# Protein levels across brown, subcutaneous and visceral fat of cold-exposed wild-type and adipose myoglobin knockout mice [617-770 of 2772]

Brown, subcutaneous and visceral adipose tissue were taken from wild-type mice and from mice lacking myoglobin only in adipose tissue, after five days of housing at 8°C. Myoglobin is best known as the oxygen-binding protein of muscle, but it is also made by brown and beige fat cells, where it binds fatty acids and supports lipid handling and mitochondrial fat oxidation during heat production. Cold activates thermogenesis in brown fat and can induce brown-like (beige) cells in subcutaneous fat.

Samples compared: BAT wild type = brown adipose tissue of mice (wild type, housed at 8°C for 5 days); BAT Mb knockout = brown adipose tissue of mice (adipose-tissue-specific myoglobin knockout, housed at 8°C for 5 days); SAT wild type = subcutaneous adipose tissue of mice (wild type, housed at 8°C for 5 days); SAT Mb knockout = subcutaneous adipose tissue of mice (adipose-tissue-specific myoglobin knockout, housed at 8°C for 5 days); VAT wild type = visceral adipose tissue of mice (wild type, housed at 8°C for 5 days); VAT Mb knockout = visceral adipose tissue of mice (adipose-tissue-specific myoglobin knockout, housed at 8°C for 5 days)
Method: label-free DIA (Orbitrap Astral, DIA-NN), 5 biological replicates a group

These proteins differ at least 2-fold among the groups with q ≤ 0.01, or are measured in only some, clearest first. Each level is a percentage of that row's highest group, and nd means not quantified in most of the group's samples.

| gene name | protein name | BAT wild type | BAT Mb knockout | SAT wild type | SAT Mb knockout | VAT wild type | VAT Mb knockout |
| --- | --- | --- | --- | --- | --- | --- | --- |
| Ybx1 | Y-box-binding protein 1 | 87 | 100 | 17 | 21 | 20 | 20 |
| Tmem131 | Transmembrane protein 131 | 100 | 68 | 16 | 15 | 16 | 18 |
| Wls | Protein wntless homolog | 16 | 16 | 80 | 64 | 100 | 97 |
| Mmut | Methylmalonyl-CoA mutase, mitochondrial | 100 | 88 | 24 | 23 | 19 | 19 |
| Prxl2b | Prostamide/prostaglandin F synthase | 19 | 17 | 100 | 90 | 66 | 88 |
| Pitpnc1 | Cytoplasmic phosphatidylinositol transfer protein 1 | 89 | 100 | 13 | 13 | 22 | 24 |
| Eng | Endoglin | 90 | 100 | 25 | 23 | 23 | 23 |
| Tomm20 | Mitochondrial import receptor subunit TOM20 homolog | 100 | 74 | 20 | 20 | 17 | 17 |
| Plxdc2 | Plexin domain-containing protein 2 | 20 | 17 | 79 | 69 | 100 | 90 |
| Mcat | Malonyl-CoA-acyl carrier protein transacylase, mitochondrial | 99 | 100 | 21 | 17 | 17 | 19 |
| Gpc4 | Glypican-4 | 20 | 20 | 91 | 93 | 76 | 100 |
| Abhd12 | Lysophosphatidylserine lipase ABHD12 | 23 | 22 | 80 | 91 | 99 | 100 |
| Asph | Aspartyl/asparaginyl beta-hydroxylase | 21 | 20 | 78 | 74 | 100 | 99 |
| Mrpl17 | Large ribosomal subunit protein bL17m | 100 | 94 | 20 | 18 | 17 | 19 |
| Mrpl16 | Large ribosomal subunit protein uL16m | 86 | 100 | 16 | 14 | 14 | 18 |
| Vnn1 | Pantetheinase | 13 | 15 | 100 | 72 | 55 | 57 |
| Tfb1m | Dimethyladenosine transferase 1, mitochondrial | 93 | 100 | 20 | 19 | 17 | 23 |
| Prps1 | Ribose-phosphate pyrophosphokinase 1 | 11 | 12 | 52 | 92 | 70 | 100 |
| Hprt1 | Hypoxanthine-guanine phosphoribosyltransferase | 19 | 21 | 100 | 98 | 95 | 95 |
| Pcbd2 | Pterin-4-alpha-carbinolamine dehydratase 2 | 100 | 89 | 19 | 20 | 26 | 17 |
| Mov10 | Putative helicase MOV-10 | 27 | 26 | 95 | 95 | 100 | 98 |
| Slc12a7 | Solute carrier family 12 member 7 | 95 | 100 | 27 | 25 | 28 | 29 |
| Mipep | Mitochondrial intermediate peptidase | 100 | 97 | 28 | 28 | 22 | 23 |
| Slc43a2 | Large neutral amino acids transporter small subunit 4 | 100 | 97 | 13 | 15 | 18 | 19 |
| Podn | Podocan | 17 | 15 | 100 | 95 | 55 | 59 |
| Fry | Protein furry homolog | 23 | 24 | 100 | 90 | 83 | 93 |
| Mrps24 | Small ribosomal subunit protein uS3m | 86 | 100 | 19 | 14 | 15 | 14 |
| Nid1 | Nidogen-1 | 27 | 22 | 100 | 83 | 87 | 87 |
| Tmem88 | Transmembrane protein 88 | 100 | 96 | 29 | 19 | 15 | 17 |
| Ccdc69 | Coiled-coil domain-containing protein 69 | 100 | 78 | 20 | 18 | 12 | 12 |
| Mrps26 | Small ribosomal subunit protein mS26 | 82 | 100 | 18 | 20 | 18 | 21 |
| Akr1b7 | Aldo-keto reductase family 1 member B7 | 85 | 100 | 16 | 19 | 24 | 23 |
| Rbpms2 | RNA-binding protein with multiple splicing 2 | 100 | 96 | 20 | 23 | 17 | 19 |
| Rps6ka3 | Ribosomal protein S6 kinase alpha-3 | 22 | 23 | 93 | 100 | 96 | 89 |
| Iars2 | Isoleucine--tRNA ligase, mitochondrial | 100 | 97 | 32 | 25 | 23 | 23 |
| Mrps33 | Small ribosomal subunit protein mS33 | 91 | 100 | 22 | 13 | 15 | 14 |
| Herc4 | Probable E3 ubiquitin-protein ligase HERC4 | 29 | 27 | 100 | 91 | 99 | 93 |
| Esyt1 | Extended synaptotagmin-1 | 27 | 23 | 100 | 96 | 99 | 97 |
| Npl | N-acetylneuraminate lyase | 15 | 15 | 71 | 85 | 89 | 100 |
| Serpinf1 | Pigment epithelium-derived factor | 22 | 23 | 95 | 100 | 84 | 86 |
| Mrps11 | Small ribosomal subunit protein uS11m | 89 | 100 | 21 | 19 | 16 | 18 |
| Sorbs1 | Sorbin and SH3 domain-containing protein 1 | 25 | 23 | 100 | 86 | 88 | 83 |
| Ccdc124 | Coiled-coil domain-containing protein 124 | 92 | 100 | 10 | 12 | 21 | 15 |
| Ssbp1 | Single-stranded DNA-binding protein, mitochondrial | 100 | 69 | 23 | 22 | 19 | 20 |
| Mtfr1l | Mitochondrial fission regulator 1-like | 93 | 100 | 24 | 24 | 23 | 18 |
| Entpd2 | Ectonucleoside triphosphate diphosphohydrolase 2 | 20 | 16 | 93 | 82 | 71 | 100 |
| Maob | Amine oxidase [flavin-containing] B | 100 | 88 | 29 | 24 | 19 | 20 |
| Glrx5 | Glutaredoxin-related protein 5, mitochondrial | 100 | 96 | 13 | 15 | 20 | 14 |
| Mrpl48 | Large ribosomal subunit protein mL48 | 97 | 100 | 15 | 14 | 17 | 14 |
| Yif1a | Protein YIF1A | 14 | 14 | 92 | 90 | 79 | 100 |
| Ugp2 | UTP--glucose-1-phosphate uridylyltransferase | 97 | 100 | 25 | 22 | 21 | 20 |
| Vdac3 | Non-selective voltage-gated ion channel VDAC3 | 100 | 95 | 26 | 28 | 24 | 26 |
| Fdxr | NADPH:adrenodoxin oxidoreductase, mitochondrial | 100 | 97 | 22 | 21 | 29 | 28 |
| Parp3 | Protein mono-ADP-ribosyltransferase PARP3 | 21 | 24 | 100 | 98 | 76 | 93 |
| Lipt2 | Octanoyl-[acyl-carrier-protein]:protein N-octanoyltransferase LIPT2, mitochondrial | 99 | 100 | 26 | 27 | 27 | 22 |
| Abcd3 | ATP-binding cassette sub-family D member 3 | 98 | 100 | 26 | 23 | 18 | 19 |
| Gde1 | Glycerophosphodiester phosphodiesterase 1 | 100 | 83 | 27 | 25 | 23 | 21 |
| Hykk | Hydroxylysine kinase | 20 | 19 | 87 | 97 | 100 | 98 |
| Mb | Myoglobin | 100 | 6 | 2 | 3 | 4 | 2 |
| Hax1 | HCLS1-associated protein X-1 | 100 | 89 | 25 | 18 | 23 | 23 |
| Tafazzin | Tafazzin | 100 | 76 | 21 | 23 | 14 | 19 |
| Suclg2 | Succinate--CoA ligase [GDP-forming] subunit beta, mitochondrial | 100 | 87 | 25 | 19 | 21 | 19 |
| Rps6 | Small ribosomal subunit protein eS6 | 78 | 100 | 21 | 28 | 22 | 23 |
| Dock8 | Dedicator of cytokinesis protein 8 | 16 | 15 | 71 | 64 | 89 | 100 |
| Cluh | Clustered mitochondria protein homolog | 100 | 99 | 30 | 24 | 21 | 22 |
| Rilp | Rab-interacting lysosomal protein | 100 | 96 | 25 | 18 | 16 | 23 |
| Suox | Sulfite oxidase, mitochondrial | 100 | 78 | 31 | 22 | 16 | 14 |
| Mvk | Mevalonate kinase | 18 | 19 | 94 | 100 | 82 | 92 |
| Lbp | Lipopolysaccharide-binding protein | 19 | 25 | 59 | 84 | 85 | 100 |
| Mrpl12 | Large ribosomal subunit protein bL12m | 100 | 95 | 19 | 15 | 22 | 15 |
| Srxn1 | Sulfiredoxin-1 | 80 | 100 | 16 | 20 | 28 | 18 |
| Aldh1a7 | Aldehyde dehydrogenase, cytosolic 1 | 21 | 20 | 100 | 83 | 69 | 69 |
| Ptpn4 | Tyrosine-protein phosphatase non-receptor type 4 | 99 | 100 | 29 | 24 | 17 | 20 |
| Ptges | Prostaglandin E synthase | 16 | 15 | 74 | 79 | 100 | 96 |
| Gmps | GMP synthase [glutamine-hydrolyzing] | 96 | 100 | 30 | 32 | 29 | 27 |
| Ears2 | Nondiscriminating glutamyl-tRNA synthetase EARS2, mitochondrial | 95 | 100 | 22 | 26 | 23 | 22 |
| Mrpl42 | Large ribosomal subunit protein mL42 | 84 | 100 | 11 | 11 | 11 | 12 |
| Trap1 | Heat shock protein 75 kDa, mitochondrial | 100 | 97 | 26 | 24 | 23 | 24 |
| Slc2a4 | Solute carrier family 2, facilitated glucose transporter member 4 | 100 | 96 | 20 | 22 | 11 | 15 |
| Hspa12a | Heat shock 70 kDa protein 12A | 24 | 23 | 100 | 90 | 88 | 79 |
| Prelp | Prolargin | 22 | 19 | 100 | 97 | 57 | 72 |
| Gpx7 | Glutathione peroxidase 7 | 21 | 23 | 98 | 90 | 85 | 100 |
| Pik3r1 | Phosphatidylinositol 3-kinase regulatory subunit alpha | 26 | 28 | 100 | 85 | 83 | 83 |
| Slc25a46 | Mitochondrial outer membrane protein SLC25A46 | 100 | 95 | 32 | 30 | 26 | 25 |
| Inmt | Indolethylamine N-methyltransferase | 13 | 12 | 85 | 91 | 100 | 93 |
| Oplah | 5-oxoprolinase | 92 | 100 | 42 | 34 | 20 | 22 |
| Mmab | Corrinoid adenosyltransferase MMAB | 100 | 83 | 23 | 21 | 24 | 26 |
| Atxn10 | Ataxin-10 | 24 | 23 | 78 | 91 | 90 | 100 |
| Mrpl15 | Large ribosomal subunit protein uL15m | 97 | 100 | 24 | 18 | 19 | 19 |
| Pdk1 | [Pyruvate dehydrogenase (acetyl-transferring)] kinase isozyme 1, mitochondrial | 100 | 90 | 30 | 30 | 27 | 30 |
| Lama4 | Laminin subunit alpha-4 | 24 | 22 | 100 | 86 | 91 | 87 |
| Mrps17 | Small ribosomal subunit protein uS17m | 100 | 98 | 25 | 20 | 15 | 22 |
| Rpl8 | Large ribosomal subunit protein uL2 | 94 | 100 | 22 | 23 | 19 | 25 |
| Slc29a1 | Equilibrative nucleoside transporter 1 | 95 | 100 | 24 | 25 | 22 | 24 |
| Slc6a13 | Sodium- and chloride-dependent GABA transporter 2 | 18 | 17 | 72 | 75 | 79 | 100 |
| Hscb | Iron-sulfur cluster co-chaperone protein HscB | 100 | 98 | 24 | 21 | 28 | 19 |
| Plaat3 | Phospholipase A and acyltransferase 3 | 25 | 24 | 100 | 89 | 91 | 90 |
| Mtrf1l | Peptide chain release factor 1-like, mitochondrial | 100 | 96 | 27 | 27 | 24 | 24 |
| Hip1 | Huntingtin-interacting protein 1 | 22 | 26 | 100 | 96 | 66 | 81 |
| Phka2 | Phosphorylase b kinase regulatory subunit alpha, liver isoform | 26 | 25 | 100 | 95 | 86 | 86 |
| Tomm40 | Mitochondrial import receptor subunit TOM40 homolog | 100 | 98 | 26 | 25 | 25 | 27 |
| Serac1 | Protein SERAC1 | 100 | 87 | 18 | 16 | 16 | 14 |
| Nsun4 | 5-cytosine rRNA methyltransferase NSUN4 | 100 | 84 | 33 | 32 | 19 | 19 |
| Mrpl49 | Large ribosomal subunit protein mL49 | 92 | 100 | 20 | 17 | 19 | 18 |
| Khdrbs3 | KH domain-containing, RNA-binding, signal transduction-associated protein 3 | 100 | 80 | 22 | 20 | 18 | 21 |
| B3glct | Beta-1,3-glucosyltransferase | 23 | 22 | 92 | 100 | 83 | 83 |
| Lamc1 | Laminin subunit gamma-1 | 28 | 24 | 94 | 86 | 97 | 100 |
| Coasy | Bifunctional coenzyme A synthase | 100 | 100 | 28 | 22 | 23 | 23 |
| Abcb7 | Iron-sulfur clusters transporter ABCB7, mitochondrial | 97 | 100 | 23 | 22 | 23 | 24 |
| Gamt | Guanidinoacetate N-methyltransferase | 13 | 20 | 76 | 100 | 93 | 100 |
| Adcy3 | Adenylate cyclase type 3 | 99 | 100 | 23 | 25 | 23 | 21 |
| Fndc3b | Fibronectin type III domain-containing protein 3B | 23 | 27 | 70 | 93 | 79 | 100 |
| Uchl3 | Ubiquitin carboxyl-terminal hydrolase isozyme L3 | 83 | 100 | 22 | 25 | 26 | 24 |
| Dmac1 | Distal membrane-arm assembly complex protein 1 | 100 | 75 | 17 | 16 | 17 | 16 |
| Svep1 | Sushi, von Willebrand factor type A, EGF and pentraxin domain-containing protein 1 | 23 | 22 | 100 | 87 | 84 | 81 |
| Shtn1 | Shootin-1 | 96 | 100 | 16 | 21 | 34 | 30 |
| Hycc1 | Hyccin | 23 | 24 | 100 | 84 | 78 | 94 |
| Cnst | Consortin | 98 | 100 | 18 | 24 | 25 | 16 |
| Adcy5 | Adenylate cyclase type 5 | 25 | 24 | 100 | 85 | 83 | 78 |
| Hsph1 | Heat shock protein 105 kDa | 94 | 100 | 21 | 26 | 44 | 38 |
| Fhl2 | Four and a half LIM domains protein 2 | 16 | 14 | 55 | 80 | 73 | 100 |
| Lyrm4 | LYR motif-containing protein 4 | 100 | 93 | 26 | 25 | 30 | 26 |
| Setd7 | Histone-lysine N-methyltransferase SETD7 | 20 | 22 | 100 | 87 | 79 | 82 |
| Gne | Bifunctional UDP-N-acetylglucosamine 2-epimerase/N-acetylmannosamine kinase | 26 | 26 | 100 | 92 | 98 | 94 |
| Tgoln1 | Trans-Golgi network integral membrane protein 1 | 100 | 76 | 29 | 24 | 23 | 21 |
| Ptgr1 | Prostaglandin reductase 1 | 20 | 20 | 58 | 80 | 87 | 100 |
| Tmem160 | Transmembrane protein 160 | 100 | 72 | 22 | 24 | 23 | 25 |
| Ogn | Mimecan | 24 | 13 | 100 | 99 | 84 | 76 |
| Lrp1 | Prolow-density lipoprotein receptor-related protein 1 | 27 | 28 | 90 | 92 | 100 | 99 |
| Ghr | Growth hormone receptor | 22 | 23 | 100 | 96 | 89 | 92 |
| Sco1 | Protein SCO1 homolog, mitochondrial | 100 | 97 | 23 | 15 | 21 | 20 |
| Tamm41 | Phosphatidate cytidylyltransferase, mitochondrial | 100 | 93 | 37 | 32 | 25 | 31 |
| Gng2 | Guanine nucleotide-binding protein G(I)/G(S)/G(O) subunit gamma-2 | 24 | 21 | 99 | 100 | 71 | 79 |
| Serpinb6 | Serpin B6 | 29 | 28 | 93 | 95 | 100 | 98 |
| Opa3 | Optic atrophy 3 protein homolog | 100 | 92 | 34 | 32 | 29 | 26 |
| Eno1 | Alpha-enolase | 94 | 100 | 34 | 29 | 28 | 27 |
| Nedd4 | E3 ubiquitin-protein ligase NEDD4 | 26 | 25 | 100 | 89 | 85 | 76 |
| Rbfa | Putative ribosome-binding factor A, mitochondrial | 100 | 91 | 19 | 28 | 23 | 19 |
| Nit2 | Omega-amidase NIT2 | 100 | 92 | 32 | 30 | 27 | 25 |
| Cyb5r1 | NADH-cytochrome b5 reductase 1 | 100 | 88 | 22 | 23 | 27 | 25 |
| Tmem223 | Transmembrane protein 223 | 100 | 90 | 27 | 22 | 17 | 19 |
| Gtpbp8 | GTP-binding protein 8 | 100 | 91 | 25 | 28 | 27 | 30 |
| Pafah2 | Platelet-activating factor acetylhydrolase 2, cytoplasmic | 98 | 100 | 32 | 35 | 31 | 33 |
| Acot9 | Acyl-coenzyme A thioesterase 9, mitochondrial | 100 | 97 | 30 | 31 | 28 | 28 |
| Gpr180 | Integral membrane protein GPR180 | 18 | 21 | 88 | 91 | 100 | 89 |
| Abcc4 | ATP-binding cassette sub-family C member 4 | 99 | 100 | 29 | 28 | 25 | 28 |
| Tap2 | Antigen peptide transporter 2 | 27 | 32 | 100 | 96 | 79 | 82 |
| Btf3l4 | Transcription factor BTF3 homolog 4 | 96 | 100 | 18 | 21 | 17 | 18 |
| Agpat1 | 1-acyl-sn-glycerol-3-phosphate acyltransferase alpha | 100 | 86 | 31 | 23 | 22 | 19 |
| Vps13a | Intermembrane lipid transfer protein VPS13A | 93 | 100 | 36 | 33 | 24 | 25 |
| Tysnd1 | Peroxisomal leader peptide-processing protease | 98 | 100 | 33 | 33 | 26 | 29 |
| Impact | Protein IMPACT | 17 | 15 | 87 | 100 | 66 | 77 |
| Mff | Mitochondrial fission factor | 100 | 97 | 28 | 25 | 23 | 19 |
| Pltp | Phospholipid transfer protein | 26 | 29 | 100 | 96 | 96 | 94 |